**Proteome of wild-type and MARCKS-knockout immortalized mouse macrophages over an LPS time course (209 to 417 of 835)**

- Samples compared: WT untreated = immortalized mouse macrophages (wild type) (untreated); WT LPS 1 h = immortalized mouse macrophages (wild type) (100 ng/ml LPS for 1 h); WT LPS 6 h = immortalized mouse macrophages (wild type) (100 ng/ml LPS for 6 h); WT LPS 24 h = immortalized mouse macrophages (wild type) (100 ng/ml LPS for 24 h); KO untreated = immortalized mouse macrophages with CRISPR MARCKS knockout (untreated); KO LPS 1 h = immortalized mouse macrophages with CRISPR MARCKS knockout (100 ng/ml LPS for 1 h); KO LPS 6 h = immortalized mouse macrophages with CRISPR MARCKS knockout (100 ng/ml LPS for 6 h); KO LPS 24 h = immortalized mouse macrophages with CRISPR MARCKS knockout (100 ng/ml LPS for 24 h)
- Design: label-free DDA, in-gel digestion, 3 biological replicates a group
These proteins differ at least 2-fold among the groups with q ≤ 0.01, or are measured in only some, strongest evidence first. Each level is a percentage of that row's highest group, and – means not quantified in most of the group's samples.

symbol,accession,name,WT untreated,WT LPS 1 h,WT LPS 6 h,WT LPS 24 h,KO untreated,KO LPS 1 h,KO LPS 6 h,KO LPS 24 h
Vwa5a,Q99KC8,von Willebrand factor A domain-containing protein 5A,76,75,49,43,93,100,62,48
Syngr1,O55100,Synaptogyrin-1,92,95,53,39,94,100,71,32
Eml2,Q7TNG5,Echinoderm microtubule-associated protein-like 2,70,43,20,25,79,100,28,31
Akt1s1,Q9D1F4,Proline-rich AKT1 substrate 1,25,27,100,48,12,38,86,78
Alox5ap,P30355,Arachidonate 5-lipoxygenase-activating protein,89,85,36,30,100,81,46,43
Rasa3,Q60790,Ras GTPase-activating protein 3,70,78,51,42,97,100,61,36
Tpp1,O89023,Tripeptidyl-peptidase 1,76,82,52,43,100,99,52,51
Lrrc8d,Q8BGR2,Volume-regulated anion channel subunit LRRC8D,17,27,88,100,22,23,67,91
Gclm,O09172,Glutamate--cysteine ligase regulatory subunit,79,78,41,92,91,89,50,100
Serpinb6,Q60854,Serpin B6,84,85,52,49,100,94,56,47
Pphln1,Q8K2H1,Periphilin-1,20,55,98,71,25,36,62,100
Klc2,O88448,Kinesin light chain 2,79,87,40,53,100,100,51,54
Hmga1,P17095,High mobility group protein HMG-I/HMG-Y,37,19,96,100,21,40,59,70
Isg15,Q64339,Ubiquitin-like protein ISG15,–,–,33,87,–,–,81,100
Polr3b,P59470,DNA-directed RNA polymerase III subunit RPC2,65,100,24,35,85,80,26,35
Rsad2,Q8CBB9,S-adenosylmethionine-dependent nucleotide dehydratase RSAD2,55,43,65,46,41,40,100,55
Msr1,P30204,Macrophage scavenger receptor types I and II,35,53,38,78,47,43,28,100
Manba,Q8K2I4,Beta-mannosidase,33,25,23,100,22,13,19,24
Ifit3,Q64345,Interferon-induced protein with tetratricopeptide repeats 3,–,–,23,10,–,–,100,59
Pde2a,Q922S4,"cGMP-dependent 3',5'-cyclic phosphodiesterase",100,73,34,63,45,46,14,70
Nmd3,Q99L48,60S ribosomal export protein NMD3,52,50,100,88,48,41,83,76
Deptor,Q570Y9,DEP domain-containing mTOR-interacting protein,79,100,32,38,99,96,32,29
Gk,Q64516,Glycerol kinase,42,53,71,100,40,46,56,95
Smpdl3a,P70158,Cyclic GMP-AMP phosphodiesterase SMPDL3A,99,100,27,37,81,73,39,43
Rpl17,Q9CPR4,Large ribosomal subunit protein uL22,62,52,100,89,44,39,88,72
Hsd17b10,O08756,3-hydroxyacyl-CoA dehydrogenase type-2,83,95,42,46,100,99,47,44
Polr2f,P61219,"DNA-directed RNA polymerases I, II, and III subunit RPABC2",43,35,94,79,39,36,100,80
Rnh1,Q91VI7,Ribonuclease inhibitor,96,100,49,46,100,90,55,47
Poglut2,Q9JHP7,Protein O-glucosyltransferase 2,42,50,70,97,30,24,62,100
Ppp3cb,P48453,Serine/threonine-protein phosphatase 2B catalytic subunit beta isoform,29,10,92,100,12,30,67,73
Mfsd5,Q921Y4,Molybdate-anion transporter,100,81,21,44,89,100,42,48
Oas1a,P11928,2'-5'-oligoadenylate synthase 1A,32,34,31,79,47,45,51,100
Serf2,P84102,Small EDRK-rich factor 2,32,–,100,73,12,13,85,83
Gbe1,Q9D6Y9,"1,4-alpha-glucan-branching enzyme",53,58,25,41,100,93,36,68
Acadl,P51174,"Long-chain specific acyl-CoA dehydrogenase, mitochondrial",84,72,37,39,100,80,48,43
Ptcd1,Q8C2E4,"Pentatricopeptide repeat-containing protein 1, mitochondrial",88,10,96,88,22,85,100,84
Ptgs1,P22437,Prostaglandin G/H synthase 1,93,100,58,47,82,84,59,45
Cat,P24270,Catalase,82,90,45,64,100,95,48,74
Apool,Q78IK4,MICOS complex subunit Mic27,75,99,39,45,95,100,34,34
Hexb,P20060,Beta-hexosaminidase subunit beta,88,82,60,43,100,95,71,52
Grpel2,O88396,"GrpE protein homolog 2, mitochondrial",35,38,52,100,34,17,62,77
Acadsb,Q9DBL1,"Short/branched chain specific acyl-CoA dehydrogenase, mitochondrial",64,76,32,41,100,94,46,47
Rab11fip5,Q8R361,Rab11 family-interacting protein 5,65,71,18,14,49,100,17,32
Sqle,P52019,Squalene monooxygenase,76,83,50,25,100,91,60,33
Msto1,Q2YDW2,Protein misato homolog 1,27,100,28,29,28,23,28,33
Dnmt3a,O88508,DNA (cytosine-5)-methyltransferase 3A,85,100,91,38,73,87,83,25
Atp2b1,G5E829,Plasma membrane calcium-transporting ATPase 1,76,97,44,35,100,88,49,38
Rbm28,Q8CGC6,RNA-binding protein 28,83,93,34,38,100,82,34,37
Lcp2,Q60787,Lymphocyte cytosolic protein 2,32,35,89,100,46,41,85,68
Rock2,P70336,Rho-associated protein kinase 2,86,100,36,39,89,93,35,38
Tma16,Q9CR02,Translation machinery-associated protein 16,31,37,51,100,32,33,62,91
Itgam,P05555,Integrin alpha-M,81,75,44,61,100,96,55,76
Rnaseh2a,Q9CWY8,Ribonuclease H2 subunit A,43,39,54,85,46,36,57,100
Ndufab1,Q9CR21,"Acyl carrier protein, mitochondrial",42,18,100,84,28,51,92,72
Ric8a,Q3TIR3,Chaperone Ric-8A,32,29,81,96,31,55,86,100
Fgd3,O88842,"FYVE, RhoGEF and PH domain-containing protein 3",86,79,33,29,100,94,27,36
Pafah1b3,Q61205,Platelet-activating factor acetylhydrolase IB subunit alpha1,74,63,48,23,77,100,49,33
Slc50a1,Q9CXK4,Sugar transporter SWEET1,100,44,12,22,99,68,13,14
Ptpn18,Q61152,Tyrosine-protein phosphatase non-receptor type 18,26,–,100,41,15,59,76,60
Prkcb,P68404,Protein kinase C beta type,57,100,20,33,–,–,13,15
Tes,P47226,Testin,65,66,74,96,77,24,78,100
Psmc4,P54775,26S proteasome regulatory subunit 6B,75,83,41,44,100,71,41,45
Stk38l,Q7TSE6,Serine/threonine-protein kinase 38-like,–,18,38,53,35,24,100,92
Niban2,Q8R1F1,Protein Niban 2,91,87,61,48,100,93,65,65
Capn2,O08529,Calpain-2 catalytic subunit,76,92,40,32,100,72,52,35
Tmem205,Q91XE8,Transmembrane protein 205,45,62,30,29,100,87,53,42
Baz1a,O88379,Bromodomain adjacent to zinc finger domain protein 1A,49,39,96,100,28,37,81,90
Cybc1,Q3TYS2,Cytochrome b-245 chaperone 1,77,84,46,36,100,84,34,42
Ptgr1,Q91YR9,Prostaglandin reductase 1,73,70,38,50,91,100,43,55
Capns1,O88456,Calpain small subunit 1,75,73,36,43,100,100,57,59
Isoc2b,Q9DCC7,Isochorismatase domain-containing protein 2B,67,58,22,–,79,100,36,22
Ero1a,Q8R180,ERO1-like protein alpha,85,83,48,73,100,98,56,69
Ctss,O70370,Cathepsin S,97,91,49,48,100,81,66,52
Otud5,Q3U2S4,OTU domain-containing protein 5,18,37,100,36,12,15,39,51
Gpx1,P11352,Glutathione peroxidase 1,24,22,50,93,57,61,62,100
Rprd1a,Q8VDS4,Regulation of nuclear pre-mRNA domain-containing protein 1A,33,40,87,92,33,21,100,62
Snx20,Q9D2Y5,Sorting nexin-20,–,–,76,71,–,16,100,87
Ctdp1,Q7TSG2,RNA polymerase II subunit A C-terminal domain phosphatase,84,90,39,52,81,100,42,52
Kif22,Q3V300,Kinesin-like protein KIF22,63,100,29,28,69,78,28,29
Otud7b,B2RUR8,OTU domain-containing protein 7B,89,82,37,48,96,100,40,44
Rilpl2,Q99LE1,RILP-like protein 2,36,21,41,100,16,21,50,74
Cdan1,Q8CC12,Codanin-1,86,85,40,37,96,100,40,40
Rpl29,P47915,Large ribosomal subunit protein eL29,46,39,100,59,26,32,69,64
Gng12,Q9DAS9,Guanine nucleotide-binding protein G(I)/G(S)/G(O) subunit gamma-12,45,22,100,93,50,66,88,93
Cd2bp2,Q9CWK3,CD2 antigen cytoplasmic tail-binding protein 2,9,11,78,79,11,100,96,35
Itga5,P11688,Integrin alpha-5,37,45,100,98,59,64,93,94
Xrn1,P97789,5'-3' exoribonuclease 1,49,90,46,13,95,100,45,50
Nmt2,O70311,Glycylpeptide N-tetradecanoyltransferase 2,34,30,71,100,14,28,27,88
Scpep1,Q920A5,Retinoid-inducible serine carboxypeptidase,72,66,46,44,100,87,53,51
Pcyox1l,Q8C7K6,Prenylcysteine oxidase 1-like,65,81,30,31,81,100,24,22
Slc3a2,P10852,Amino acid transporter heavy chain SLC3A2,48,55,66,100,45,51,64,90
Mvp,Q9EQK5,Major vault protein,81,97,44,63,100,98,58,59
Nrp1,P97333,Neuropilin-1,75,69,36,26,76,100,47,32
Kctd12,Q6WVG3,BTB/POZ domain-containing protein KCTD12,50,51,69,82,48,47,85,100
Hsd17b8,P50171,(3R)-3-hydroxyacyl-CoA dehydrogenase,84,64,28,27,100,91,27,23
Dtx3l,Q3UIR3,E3 ubiquitin-protein ligase DTX3L,56,20,70,84,58,18,100,78
Plin3,Q9DBG5,Perilipin-3,100,90,51,42,80,88,29,32
Abca9,Q8K449,ATP-binding cassette sub-family A member 9,69,69,–,13,77,100,49,24
Nit1,Q8VDK1,Deaminated glutathione amidase,46,51,98,100,47,65,96,94
Toe1,Q9D2E2,Target of EGR1 protein 1,72,94,36,37,100,82,29,49
Rpl31,P62900,Large ribosomal subunit protein eL31,70,66,100,92,55,48,97,84
Prune1,Q8BIW1,Exopolyphosphatase PRUNE1,100,49,24,36,79,72,43,34
Hexa,P29416,Beta-hexosaminidase subunit alpha,92,80,50,40,100,94,65,56
Eif1ad,Q3THJ3,Probable RNA-binding protein EIF1AD,43,49,99,91,38,36,100,74
Limd2,Q8BGB5,LIM domain-containing protein 2,33,44,100,80,32,29,58,61
Mpp1,P70290,55 kDa erythrocyte membrane protein,93,88,59,39,99,100,81,55
Ece1,Q4PZA2,Endothelin-converting enzyme 1,–,–,55,61,14,–,50,100
Mrpl50,Q8VDT9,Large ribosomal subunit protein mL50,20,23,99,100,27,19,95,29
Sec61b,Q9CQS8,Protein transport protein Sec61 subunit beta,37,32,100,87,41,50,72,64
Trafd1,Q3UDK1,TRAF-type zinc finger domain-containing protein 1,36,16,100,59,23,32,96,79
Ifi211,P0DOV1,Interferon-activable protein 211,29,26,42,73,25,28,55,100
Cadm1,Q8R5M8,Cell adhesion molecule 1,17,45,85,77,31,82,100,86
Flad1,Q8R123,FAD synthase,79,75,42,47,100,91,62,67
Nopchap1,Q9CX66,NOP protein chaperone 1,34,22,37,100,21,18,37,47
Jmjd6,Q9ERI5,Bifunctional arginine demethylase and lysyl-hydroxylase JMJD6,67,53,93,100,50,37,78,97
Mrpl12,Q9DB15,Large ribosomal subunit protein bL12m,50,26,97,100,51,52,93,79
Lgals1,P16045,Galectin-1,80,75,56,45,100,97,70,52
Timm17b,Q9Z0V7,Mitochondrial import inner membrane translocase subunit Tim17-B,82,100,33,32,94,84,30,35
Gas7,Q60780,Growth arrest-specific protein 7,34,26,58,64,39,40,65,100
Elf1,Q60775,ETS-related transcription factor Elf-1,13,34,100,53,10,15,100,73
Rpl32,P62911,Large ribosomal subunit protein eL32,59,58,100,85,40,45,85,81
Acsl4,Q9QUJ7,Long-chain-fatty-acid--CoA ligase 4,94,100,76,77,40,44,36,42
Gys1,Q9Z1E4,"Glycogen [starch] synthase, muscle",66,87,33,44,85,100,50,57
Actr5,Q80US4,Actin-related protein 5,40,82,80,100,65,11,68,55
Stat2,Q9WVL2,Signal transducer and activator of transcription 2,33,21,58,81,51,65,100,98
Rpl39,P62892,Large ribosomal subunit protein eL39,28,–,100,75,11,–,81,55
Atad2,Q8CDM1,ATPase family AAA domain-containing protein 2,77,78,35,41,84,100,30,40
Stam2,O88811,Signal transducing adapter molecule 2,44,92,49,50,63,100,39,47
Atg7,Q9D906,Ubiquitin-like modifier-activating enzyme ATG7,100,86,38,48,92,66,47,57
Syk,P48025,Tyrosine-protein kinase SYK,41,52,34,86,57,56,33,100
Pfdn2,O70591,Prefoldin subunit 2,50,43,92,100,52,54,91,80
Lmf2,Q8C3X8,Lipase maturation factor 2,87,100,13,10,77,96,15,12
Limd1,Q9QXD8,LIM domain-containing protein 1,–,–,100,81,29,18,89,73
Golga4,Q91VW5,Golgin subfamily A member 4,39,19,77,100,38,45,47,90
Arhgef10l,A2AWP8,Rho guanine nucleotide exchange factor 10-like protein,59,92,34,38,83,100,44,29
Tmem260,Q8BMD6,Protein O-mannosyl-transferase TMEM260,35,19,56,100,34,38,68,96
Ccny,Q8BGU5,Cyclin-Y,44,80,39,14,100,85,37,17
Mpst,Q99J99,3-mercaptopyruvate sulfurtransferase,84,89,48,51,96,100,55,47
Csnk1e,Q9JMK2,Casein kinase I isoform epsilon,43,–,96,86,21,19,100,83
Nhlrc3,Q8CCH2,NHL repeat-containing protein 3,47,52,24,31,79,100,32,18
Prdx5,P99029,"Peroxiredoxin-5, mitochondrial",85,73,46,84,92,100,57,78
Mtatp8,P03930,ATP synthase F(0) complex subunit 8,29,69,23,24,91,100,29,23
Trex1,Q91XB0,Three-prime repair exonuclease 1,25,23,55,63,40,47,100,85
Itgb5,O70309,Integrin beta-5,95,100,53,26,77,88,37,38
Acot13,Q9CQR4,Acyl-coenzyme A thioesterase 13,86,86,71,48,100,98,79,39
Mpi,Q924M7,Mannose-6-phosphate isomerase,69,91,33,40,76,100,45,48
Arl6ip1,Q9JKW0,ADP-ribosylation factor-like protein 6-interacting protein 1,40,13,76,61,70,42,100,90
Nol7,Q9D7Z3,U3 small nucleolar RNA-associated protein NOL7,42,42,100,99,38,66,81,91
Snx4,Q91YJ2,Sorting nexin-4,67,66,52,48,100,51,47,37
Cebpz,P53569,CCAAT/enhancer-binding protein zeta,76,98,41,43,91,100,44,41
Cebpb,P28033,CCAAT/enhancer-binding protein beta,39,52,100,67,30,37,69,60
Parp10,Q8CIE4,Protein mono-ADP-ribosyltransferase PARP10,25,33,44,81,13,52,66,100
Pld4,Q8BG07,5'-3' exonuclease PLD4,83,84,52,48,100,96,62,53
Skap2,Q3UND0,Src kinase-associated phosphoprotein 2,44,49,61,96,56,60,72,100
Dab2,P98078,Disabled homolog 2,91,89,96,50,100,87,87,46
Dpy30,Q99LT0,Protein dpy-30 homolog,27,19,100,72,27,35,84,54
Arhgap25,Q8BYW1,Rho GTPase-activating protein 25,74,75,46,36,100,76,38,44
Mrfap1,Q9CQL7,MORF4 family-associated protein 1,27,13,100,96,17,42,80,78
Kif20b,Q80WE4,Kinesin-like protein KIF20B,97,100,83,72,45,54,37,40
Gatb,Q99JT1,"Glutamyl-tRNA(Gln) amidotransferase subunit B, mitochondrial",84,12,100,68,86,42,54,63
Plec,Q9QXS1,Plectin,85,95,58,48,100,93,58,52
Sil1,Q9EPK6,Nucleotide exchange factor SIL1,65,100,41,50,97,86,50,62
Fnbp1,Q80TY0,Formin-binding protein 1,99,85,63,38,100,95,53,59
Szrd1,Q6NXN1,SUZ RNA-binding domain-containing,37,21,100,77,39,47,89,72
Pgm2l1,Q8CAA7,"Glucose 1,6-bisphosphate synthase",49,43,29,35,100,66,40,36
Glb1,P23780,Beta-galactosidase,87,70,37,44,99,100,37,33
Ckb,Q04447,Creatine kinase B-type,74,70,69,39,98,100,100,93
Dpp7,Q9ET22,Dipeptidyl peptidase 2,75,86,53,40,95,100,74,44
S100a1,P56565,Protein S100-A1,66,20,17,22,100,64,29,29
Nceh1,Q8BLF1,Neutral cholesterol ester hydrolase 1,82,84,37,49,98,100,54,64
Man2c1,Q91W89,Alpha-mannosidase 2C1,68,61,25,30,100,83,38,40
Gga3,Q8BMI3,ADP-ribosylation factor-binding protein GGA3,45,43,42,100,19,16,71,74
Itgb2,P11835,Integrin beta-2,77,83,31,43,96,100,48,58
Arsg,Q3TYD4,Arylsulfatase G,20,99,21,31,100,80,51,12
Mmut,P16332,"Methylmalonyl-CoA mutase, mitochondrial",97,60,48,40,97,100,58,33
Fip1l1,Q9D824,Pre-mRNA 3'-end-processing factor FIP1,61,100,35,29,72,86,24,30
Acot2,Q9QYR9,"Acyl-coenzyme A thioesterase 2, mitochondrial",100,85,29,31,90,75,40,35
Camk1,Q91YS8,Calcium/calmodulin-dependent protein kinase type 1,88,77,66,42,95,84,100,48
Tkfc,Q8VC30,Triokinase/FMN cyclase,94,76,46,42,60,100,52,17
Yrdc,Q3U5F4,Threonylcarbamoyl-AMP synthase,41,34,82,100,34,50,82,98
Slc39a14,Q75N73,Metal cation symporter ZIP14,32,21,47,82,23,29,43,100
Znf330,Q922H9,Zinc finger protein 330,17,87,84,98,72,37,84,100
Pycard,Q9EPB4,Apoptosis-associated speck-like protein containing a CARD,100,81,46,61,79,71,57,40
Tnf,P06804,Tumor necrosis factor,21,89,57,33,31,100,77,–
Coro1b,Q9WUM3,Coronin-1B,77,92,47,49,100,96,52,58
Ap5z1,Q3U829,AP-5 complex subunit zeta-1,90,100,12,49,82,64,27,71
Denr,Q9CQJ6,Density-regulated protein,44,56,96,100,55,55,99,99
Ralgapb,Q8BQZ4,Ral GTPase-activating protein subunit beta,61,28,16,37,90,100,22,31
Dohh,Q99LN9,Deoxyhypusine hydroxylase,62,64,100,95,53,45,96,95
Man2b1,O09159,Lysosomal alpha-mannosidase,100,82,50,28,83,81,44,30
Mycbp2,Q7TPH6,E3 ubiquitin-protein ligase MYCBP2,75,80,31,52,77,100,46,42
Cep55,Q8BT07,Centrosomal protein of 55 kDa,89,95,45,42,100,97,42,44
Ube2c,Q9D1C1,Ubiquitin-conjugating enzyme E2 C,63,43,98,94,48,56,100,81
Cct3,P80318,T-complex protein 1 subunit gamma,62,100,44,48,74,83,46,45
Naf1,Q3UMQ8,H/ACA ribonucleoprotein complex non-core subunit NAF1,73,49,26,30,100,54,30,35
Mccc2,Q3ULD5,"Methylcrotonoyl-CoA carboxylase beta chain, mitochondrial",75,71,49,37,86,100,66,42
Rhoc,Q62159,Rho-related GTP-binding protein RhoC,78,23,16,90,70,69,20,100
Arhgef6,Q8K4I3,Rho guanine nucleotide exchange factor 6,68,29,52,100,35,40,49,82
Znfx1,Q8R151,NFX1-type zinc finger-containing protein 1,32,33,67,49,21,35,100,52
Polr3f,Q921X6,DNA-directed RNA polymerase III subunit RPC6,67,100,48,50,77,98,44,42
Atp6v0a1,Q9Z1G4,V-type proton ATPase 116 kDa subunit a 1,69,83,50,39,97,100,60,47
Daglb,Q91WC9,Diacylglycerol lipase-beta,72,85,51,43,100,59,30,45
Phf11,A6H5X4,PHD finger protein 11,–,–,43,50,21,–,63,100
Srbd1,Q497V5,S1 RNA-binding domain-containing protein 1,94,84,47,48,100,98,57,52
Cggbp1,Q8BHG9,CGG triplet repeat-binding protein 1,35,52,88,100,32,33,75,93
Sdhc,Q9CZB0,"Succinate dehydrogenase cytochrome b560 subunit, mitochondrial",93,95,51,29,100,93,71,44
Cdkn2aipnl,Q9D211,CDKN2AIP N-terminal-like protein,34,36,75,100,19,21,93,89
Hikeshi,Q9DD02,Protein Hikeshi,26,58,100,79,21,33,86,74
Tspo,P50637,Translocator protein,100,96,37,49,99,87,43,42